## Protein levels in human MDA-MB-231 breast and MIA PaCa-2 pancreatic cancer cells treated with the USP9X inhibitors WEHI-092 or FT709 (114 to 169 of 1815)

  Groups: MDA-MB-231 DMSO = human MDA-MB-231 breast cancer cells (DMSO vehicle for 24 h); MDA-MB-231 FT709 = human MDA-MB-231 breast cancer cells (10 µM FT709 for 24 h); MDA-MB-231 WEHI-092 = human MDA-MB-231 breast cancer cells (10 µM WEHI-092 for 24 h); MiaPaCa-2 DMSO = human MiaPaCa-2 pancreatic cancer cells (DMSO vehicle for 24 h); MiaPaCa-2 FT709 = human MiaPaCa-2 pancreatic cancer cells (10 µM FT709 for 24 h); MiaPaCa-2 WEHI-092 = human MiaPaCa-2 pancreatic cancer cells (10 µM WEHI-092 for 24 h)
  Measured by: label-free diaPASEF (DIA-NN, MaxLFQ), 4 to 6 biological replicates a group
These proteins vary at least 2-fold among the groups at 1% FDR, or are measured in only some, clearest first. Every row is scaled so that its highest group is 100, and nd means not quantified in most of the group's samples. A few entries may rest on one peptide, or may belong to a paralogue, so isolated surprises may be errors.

Elongation factor Tu, mitochondrial (TUFM) [P49411]: MDA-MB-231 DMSO = 29, MDA-MB-231 FT709 = 31, MDA-MB-231 WEHI-092 = 34, MiaPaCa-2 DMSO = 92, MiaPaCa-2 FT709 = 95, MiaPaCa-2 WEHI-092 = 100; Prohibitin-2 (PHB2) [Q99623]: MDA-MB-231 DMSO = 29, MDA-MB-231 FT709 = 31, MDA-MB-231 WEHI-092 = 32, MiaPaCa-2 DMSO = 86, MiaPaCa-2 FT709 = 94, MiaPaCa-2 WEHI-092 = 100; Adhesion G protein-coupled receptor E5 (ADGRE5) [P48960]: MDA-MB-231 DMSO = 100, MDA-MB-231 FT709 = 95, MDA-MB-231 WEHI-092 = 83, MiaPaCa-2 DMSO = 20, MiaPaCa-2 FT709 = 19, MiaPaCa-2 WEHI-092 = 19; Glutamine amidotransferase-like class 1 domain-containing protein 3, mitochondrial (GATD3) [P0DPI2]: MDA-MB-231 DMSO = 25, MDA-MB-231 FT709 = 27, MDA-MB-231 WEHI-092 = 25, MiaPaCa-2 DMSO = 100, MiaPaCa-2 FT709 = 100, MiaPaCa-2 WEHI-092 = 94; Single-stranded DNA-binding protein, mitochondrial (SSBP1) [Q04837]: MDA-MB-231 DMSO = 29, MDA-MB-231 FT709 = 31, MDA-MB-231 WEHI-092 = 32, MiaPaCa-2 DMSO = 89, MiaPaCa-2 FT709 = 97, MiaPaCa-2 WEHI-092 = 100; Electron transfer flavoprotein subunit beta (ETFB) [P38117]: MDA-MB-231 DMSO = 29, MDA-MB-231 FT709 = 30, MDA-MB-231 WEHI-092 = 30, MiaPaCa-2 DMSO = 92, MiaPaCa-2 FT709 = 96, MiaPaCa-2 WEHI-092 = 100; Deoxyuridine 5'-triphosphate nucleotidohydrolase, mitochondrial (DUT) [P33316]: MDA-MB-231 DMSO = 100, MDA-MB-231 FT709 = 90, MDA-MB-231 WEHI-092 = 94, MiaPaCa-2 DMSO = 28, MiaPaCa-2 FT709 = 29, MiaPaCa-2 WEHI-092 = 26; Rho GTPase-activating protein 18 (ARHGAP18) [Q8N392]: MDA-MB-231 DMSO = 96, MDA-MB-231 FT709 = 100, MDA-MB-231 WEHI-092 = 96, MiaPaCa-2 DMSO = 25, MiaPaCa-2 FT709 = 22, MiaPaCa-2 WEHI-092 = 21; Dihydroorotate dehydrogenase (quinone), mitochondrial (DHODH) [Q02127]: MDA-MB-231 DMSO = 24, MDA-MB-231 FT709 = 25, MDA-MB-231 WEHI-092 = 29, MiaPaCa-2 DMSO = 92, MiaPaCa-2 FT709 = 95, MiaPaCa-2 WEHI-092 = 100; Nucleosome assembly protein 1-like 1 (NAP1L1) [P55209]: MDA-MB-231 DMSO = 99, MDA-MB-231 FT709 = 100, MDA-MB-231 WEHI-092 = 95, MiaPaCa-2 DMSO = 28, MiaPaCa-2 FT709 = 28, MiaPaCa-2 WEHI-092 = 26; Elongation factor G, mitochondrial (GFM1) [Q96RP9]: MDA-MB-231 DMSO = 29, MDA-MB-231 FT709 = 33, MDA-MB-231 WEHI-092 = 33, MiaPaCa-2 DMSO = 90, MiaPaCa-2 FT709 = 94, MiaPaCa-2 WEHI-092 = 100; Aldo-keto reductase family 1 member C1 (AKR1C1) [Q04828]: MDA-MB-231 DMSO = 11, MDA-MB-231 FT709 = nd, MDA-MB-231 WEHI-092 = nd, MiaPaCa-2 DMSO = 93, MiaPaCa-2 FT709 = 100, MiaPaCa-2 WEHI-092 = 96; Aldehyde dehydrogenase family 3 member A2 (ALDH3A2) [P51648]: MDA-MB-231 DMSO = 30, MDA-MB-231 FT709 = 30, MDA-MB-231 WEHI-092 = 26, MiaPaCa-2 DMSO = 100, MiaPaCa-2 FT709 = 96, MiaPaCa-2 WEHI-092 = 96; Plastin-3 (PLS3) [P13797]: MDA-MB-231 DMSO = 97, MDA-MB-231 FT709 = 97, MDA-MB-231 WEHI-092 = 100, MiaPaCa-2 DMSO = 31, MiaPaCa-2 FT709 = 31, MiaPaCa-2 WEHI-092 = 30; Metal cation symporter ZIP14 (SLC39A14) [Q15043]: MDA-MB-231 DMSO = 27, MDA-MB-231 FT709 = 25, MDA-MB-231 WEHI-092 = 21, MiaPaCa-2 DMSO = 75, MiaPaCa-2 FT709 = 100, MiaPaCa-2 WEHI-092 = 81; Mitogen-activated protein kinase 14 (MAPK14) [Q16539]: MDA-MB-231 DMSO = 94, MDA-MB-231 FT709 = 100, MDA-MB-231 WEHI-092 = 97, MiaPaCa-2 DMSO = 27, MiaPaCa-2 FT709 = 26, MiaPaCa-2 WEHI-092 = 26.
Growth hormone-inducible transmembrane protein (GHITM) [Q9H3K2]: MDA-MB-231 DMSO = 28, MDA-MB-231 FT709 = 28, MDA-MB-231 WEHI-092 = 30, MiaPaCa-2 DMSO = 91, MiaPaCa-2 FT709 = 100, MiaPaCa-2 WEHI-092 = 94; Plastin-2 (LCP1/PLS3/PLS1) [P13796]: MDA-MB-231 DMSO = 95, MDA-MB-231 FT709 = 94, MDA-MB-231 WEHI-092 = 100, MiaPaCa-2 DMSO = 27, MiaPaCa-2 FT709 = 25, MiaPaCa-2 WEHI-092 = 24; Peptide deformylase, mitochondrial (PDF) [Q9HBH1]: MDA-MB-231 DMSO = 25, MDA-MB-231 FT709 = 23, MDA-MB-231 WEHI-092 = 21, MiaPaCa-2 DMSO = 91, MiaPaCa-2 FT709 = 100, MiaPaCa-2 WEHI-092 = 99; Acyl-coenzyme A thioesterase 9, mitochondrial (ACOT9) [Q9Y305]: MDA-MB-231 DMSO = 30, MDA-MB-231 FT709 = 31, MDA-MB-231 WEHI-092 = 30, MiaPaCa-2 DMSO = 95, MiaPaCa-2 FT709 = 100, MiaPaCa-2 WEHI-092 = 94; Protein phosphatase 3 catalytic subunit alpha (PPP3CA) [Q08209]: MDA-MB-231 DMSO = 96, MDA-MB-231 FT709 = 97, MDA-MB-231 WEHI-092 = 100, MiaPaCa-2 DMSO = 25, MiaPaCa-2 FT709 = 24, MiaPaCa-2 WEHI-092 = 24; Protein disulfide-isomerase A5 (PDIA5) [Q14554]: MDA-MB-231 DMSO = 23, MDA-MB-231 FT709 = 25, MDA-MB-231 WEHI-092 = 23, MiaPaCa-2 DMSO = 94, MiaPaCa-2 FT709 = 100, MiaPaCa-2 WEHI-092 = 93; Protein spinster homolog 1 (SPNS1) [Q9H2V7]: MDA-MB-231 DMSO = 17, MDA-MB-231 FT709 = 17, MDA-MB-231 WEHI-092 = 19, MiaPaCa-2 DMSO = 100, MiaPaCa-2 FT709 = 96, MiaPaCa-2 WEHI-092 = 89; Serine/threonine-protein phosphatase 2B catalytic subunit beta isoform (PPP3CB/PPP3CA) [P16298]: MDA-MB-231 DMSO = 95, MDA-MB-231 FT709 = 91, MDA-MB-231 WEHI-092 = 100, MiaPaCa-2 DMSO = 28, MiaPaCa-2 FT709 = 25, MiaPaCa-2 WEHI-092 = 21; Mitochondrial import receptor subunit TOM34 (TOMM34) [Q15785]: MDA-MB-231 DMSO = 97, MDA-MB-231 FT709 = 100, MDA-MB-231 WEHI-092 = 86, MiaPaCa-2 DMSO = 32, MiaPaCa-2 FT709 = 33, MiaPaCa-2 WEHI-092 = 28; G2/mitotic-specific cyclin-B1 (CCNB1) [P14635]: MDA-MB-231 DMSO = 100, MDA-MB-231 FT709 = 84, MDA-MB-231 WEHI-092 = 100, MiaPaCa-2 DMSO = 28, MiaPaCa-2 FT709 = 21, MiaPaCa-2 WEHI-092 = 29; Solute carrier family 12 member 7 (SLC12A7) [Q9Y666]: MDA-MB-231 DMSO = 19, MDA-MB-231 FT709 = 21, MDA-MB-231 WEHI-092 = 17, MiaPaCa-2 DMSO = 88, MiaPaCa-2 FT709 = 96, MiaPaCa-2 WEHI-092 = 100; Battenin (CLN3) [Q13286]: MDA-MB-231 DMSO = 22, MDA-MB-231 FT709 = 14, MDA-MB-231 WEHI-092 = 15, MiaPaCa-2 DMSO = 100, MiaPaCa-2 FT709 = 86, MiaPaCa-2 WEHI-092 = 76; Scavenger receptor class B member 1 (SCARB1) [Q8WTV0]: MDA-MB-231 DMSO = 27, MDA-MB-231 FT709 = 29, MDA-MB-231 WEHI-092 = 27, MiaPaCa-2 DMSO = 91, MiaPaCa-2 FT709 = 91, MiaPaCa-2 WEHI-092 = 100; Glycogenin-1 (GYG1) [P46976]: MDA-MB-231 DMSO = 29, MDA-MB-231 FT709 = 32, MDA-MB-231 WEHI-092 = 27, MiaPaCa-2 DMSO = 100, MiaPaCa-2 FT709 = 92, MiaPaCa-2 WEHI-092 = 88; 2-methoxy-6-polyprenyl-1,4-benzoquinol methylase, mitochondrial (COQ5) [Q5HYK3]: MDA-MB-231 DMSO = 17, MDA-MB-231 FT709 = 17, MDA-MB-231 WEHI-092 = 15, MiaPaCa-2 DMSO = 90, MiaPaCa-2 FT709 = 98, MiaPaCa-2 WEHI-092 = 100; Plectin (PLEC) [Q15149]: MDA-MB-231 DMSO = 99, MDA-MB-231 FT709 = 100, MDA-MB-231 WEHI-092 = 95, MiaPaCa-2 DMSO = 33, MiaPaCa-2 FT709 = 32, MiaPaCa-2 WEHI-092 = 31.
2-oxoisovalerate dehydrogenase subunit beta, mitochondrial (BCKDHB) [P21953]: MDA-MB-231 DMSO = 17, MDA-MB-231 FT709 = 17, MDA-MB-231 WEHI-092 = 19, MiaPaCa-2 DMSO = 100, MiaPaCa-2 FT709 = 100, MiaPaCa-2 WEHI-092 = 97; Keratin, type I cytoskeletal 18 (KRT18/KRT19) [P05783]: MDA-MB-231 DMSO = 28, MDA-MB-231 FT709 = 32, MDA-MB-231 WEHI-092 = 33, MiaPaCa-2 DMSO = 82, MiaPaCa-2 FT709 = 94, MiaPaCa-2 WEHI-092 = 100; Heat shock protein beta-1 (HSPB1) [P04792]: MDA-MB-231 DMSO = 33, MDA-MB-231 FT709 = 28, MDA-MB-231 WEHI-092 = 31, MiaPaCa-2 DMSO = 100, MiaPaCa-2 FT709 = 95, MiaPaCa-2 WEHI-092 = 94; Peptidyl-prolyl cis-trans isomerase NIMA-interacting 4 (PIN4) [Q9Y237]: MDA-MB-231 DMSO = 100, MDA-MB-231 FT709 = 84, MDA-MB-231 WEHI-092 = 91, MiaPaCa-2 DMSO = 37, MiaPaCa-2 FT709 = 26, MiaPaCa-2 WEHI-092 = 23; EH domain-containing protein 2 (EHD2) [Q9NZN4]: MDA-MB-231 DMSO = 100, MDA-MB-231 FT709 = 93, MDA-MB-231 WEHI-092 = 98, MiaPaCa-2 DMSO = 37, MiaPaCa-2 FT709 = 30, MiaPaCa-2 WEHI-092 = 26; RNA-binding motif, single-stranded-interacting protein 2 (RBMS2) [Q15434]: MDA-MB-231 DMSO = 89, MDA-MB-231 FT709 = 88, MDA-MB-231 WEHI-092 = 100, MiaPaCa-2 DMSO = 18, MiaPaCa-2 FT709 = 22, MiaPaCa-2 WEHI-092 = 20; Retinoic acid-induced protein 3 (GPRC5A) [Q8NFJ5]: MDA-MB-231 DMSO = 25, MDA-MB-231 FT709 = 30, MDA-MB-231 WEHI-092 = 29, MiaPaCa-2 DMSO = 83, MiaPaCa-2 FT709 = 93, MiaPaCa-2 WEHI-092 = 100; Ras-related protein Ral-B (RALB) [P11234]: MDA-MB-231 DMSO = 26, MDA-MB-231 FT709 = 27, MDA-MB-231 WEHI-092 = 27, MiaPaCa-2 DMSO = 90, MiaPaCa-2 FT709 = 100, MiaPaCa-2 WEHI-092 = 96; UDP-N-acetylhexosamine pyrophosphorylase (UAP1) [Q16222]: MDA-MB-231 DMSO = 32, MDA-MB-231 FT709 = 34, MDA-MB-231 WEHI-092 = 38, MiaPaCa-2 DMSO = 77, MiaPaCa-2 FT709 = 100, MiaPaCa-2 WEHI-092 = 92; Podocalyxin (PODXL) [O00592]: MDA-MB-231 DMSO = 28, MDA-MB-231 FT709 = 28, MDA-MB-231 WEHI-092 = 31, MiaPaCa-2 DMSO = 93, MiaPaCa-2 FT709 = 100, MiaPaCa-2 WEHI-092 = 100; Dedicator of cytokinesis protein 11 (DOCK11) [Q5JSL3]: MDA-MB-231 DMSO = 15, MDA-MB-231 FT709 = 14, MDA-MB-231 WEHI-092 = 12, MiaPaCa-2 DMSO = 100, MiaPaCa-2 FT709 = 97, MiaPaCa-2 WEHI-092 = 95; Electron transfer flavoprotein subunit alpha, mitochondrial (ETFA) [P13804]: MDA-MB-231 DMSO = 31, MDA-MB-231 FT709 = 31, MDA-MB-231 WEHI-092 = 32, MiaPaCa-2 DMSO = 100, MiaPaCa-2 FT709 = 100, MiaPaCa-2 WEHI-092 = 99; Complex I assembly factor ACAD9, mitochondrial (ACAD9) [Q9H845]: MDA-MB-231 DMSO = 30, MDA-MB-231 FT709 = 30, MDA-MB-231 WEHI-092 = 31, MiaPaCa-2 DMSO = 95, MiaPaCa-2 FT709 = 99, MiaPaCa-2 WEHI-092 = 100; Endonuclease G, mitochondrial (ENDOG) [Q14249]: MDA-MB-231 DMSO = 18, MDA-MB-231 FT709 = 19, MDA-MB-231 WEHI-092 = 17, MiaPaCa-2 DMSO = 100, MiaPaCa-2 FT709 = 97, MiaPaCa-2 WEHI-092 = 85; DNA ligase 1 (LIG1) [P18858]: MDA-MB-231 DMSO = 97, MDA-MB-231 FT709 = 100, MDA-MB-231 WEHI-092 = 87, MiaPaCa-2 DMSO = 25, MiaPaCa-2 FT709 = 27, MiaPaCa-2 WEHI-092 = 28; Phospholipid hydroperoxide glutathione peroxidase GPX4 (GPX4) [P36969]: MDA-MB-231 DMSO = 23, MDA-MB-231 FT709 = 20, MDA-MB-231 WEHI-092 = 18, MiaPaCa-2 DMSO = 100, MiaPaCa-2 FT709 = 85, MiaPaCa-2 WEHI-092 = 66.
Probable aminopeptidase NPEPL1 (NPEPL1) [Q8NDH3]: MDA-MB-231 DMSO = 21, MDA-MB-231 FT709 = 23, MDA-MB-231 WEHI-092 = 23, MiaPaCa-2 DMSO = 100, MiaPaCa-2 FT709 = 95, MiaPaCa-2 WEHI-092 = 83; Moesin (MSN) [P26038]: MDA-MB-231 DMSO = 96, MDA-MB-231 FT709 = 100, MDA-MB-231 WEHI-092 = 100, MiaPaCa-2 DMSO = 32, MiaPaCa-2 FT709 = 34, MiaPaCa-2 WEHI-092 = 34; Triokinase/FMN cyclase (TKFC) [Q3LXA3]: MDA-MB-231 DMSO = 23, MDA-MB-231 FT709 = 24, MDA-MB-231 WEHI-092 = 22, MiaPaCa-2 DMSO = 100, MiaPaCa-2 FT709 = 86, MiaPaCa-2 WEHI-092 = 70; Copper transport protein ATOX1 (ATOX1) [O00244]: MDA-MB-231 DMSO = 100, MDA-MB-231 FT709 = 87, MDA-MB-231 WEHI-092 = 95, MiaPaCa-2 DMSO = 26, MiaPaCa-2 FT709 = 23, MiaPaCa-2 WEHI-092 = 22; Caveolae-associated protein 3 (CAVIN3) [Q969G5]: MDA-MB-231 DMSO = 100, MDA-MB-231 FT709 = 99, MDA-MB-231 WEHI-092 = 92, MiaPaCa-2 DMSO = 13, MiaPaCa-2 FT709 = 13, MiaPaCa-2 WEHI-092 = 18; Microtubule-associated protein RP/EB family member 1 (MAPRE1) [Q15691]: MDA-MB-231 DMSO = 100, MDA-MB-231 FT709 = 78, MDA-MB-231 WEHI-092 = 73, MiaPaCa-2 DMSO = 44, MiaPaCa-2 FT709 = 28, MiaPaCa-2 WEHI-092 = 28; Prohibitin 1 (PHB1) [P35232]: MDA-MB-231 DMSO = 33, MDA-MB-231 FT709 = 35, MDA-MB-231 WEHI-092 = 36, MiaPaCa-2 DMSO = 88, MiaPaCa-2 FT709 = 94, MiaPaCa-2 WEHI-092 = 100; Deoxycytidine kinase (DCK) [P27707]: MDA-MB-231 DMSO = 100, MDA-MB-231 FT709 = 99, MDA-MB-231 WEHI-092 = 88, MiaPaCa-2 DMSO = 28, MiaPaCa-2 FT709 = 26, MiaPaCa-2 WEHI-092 = 26.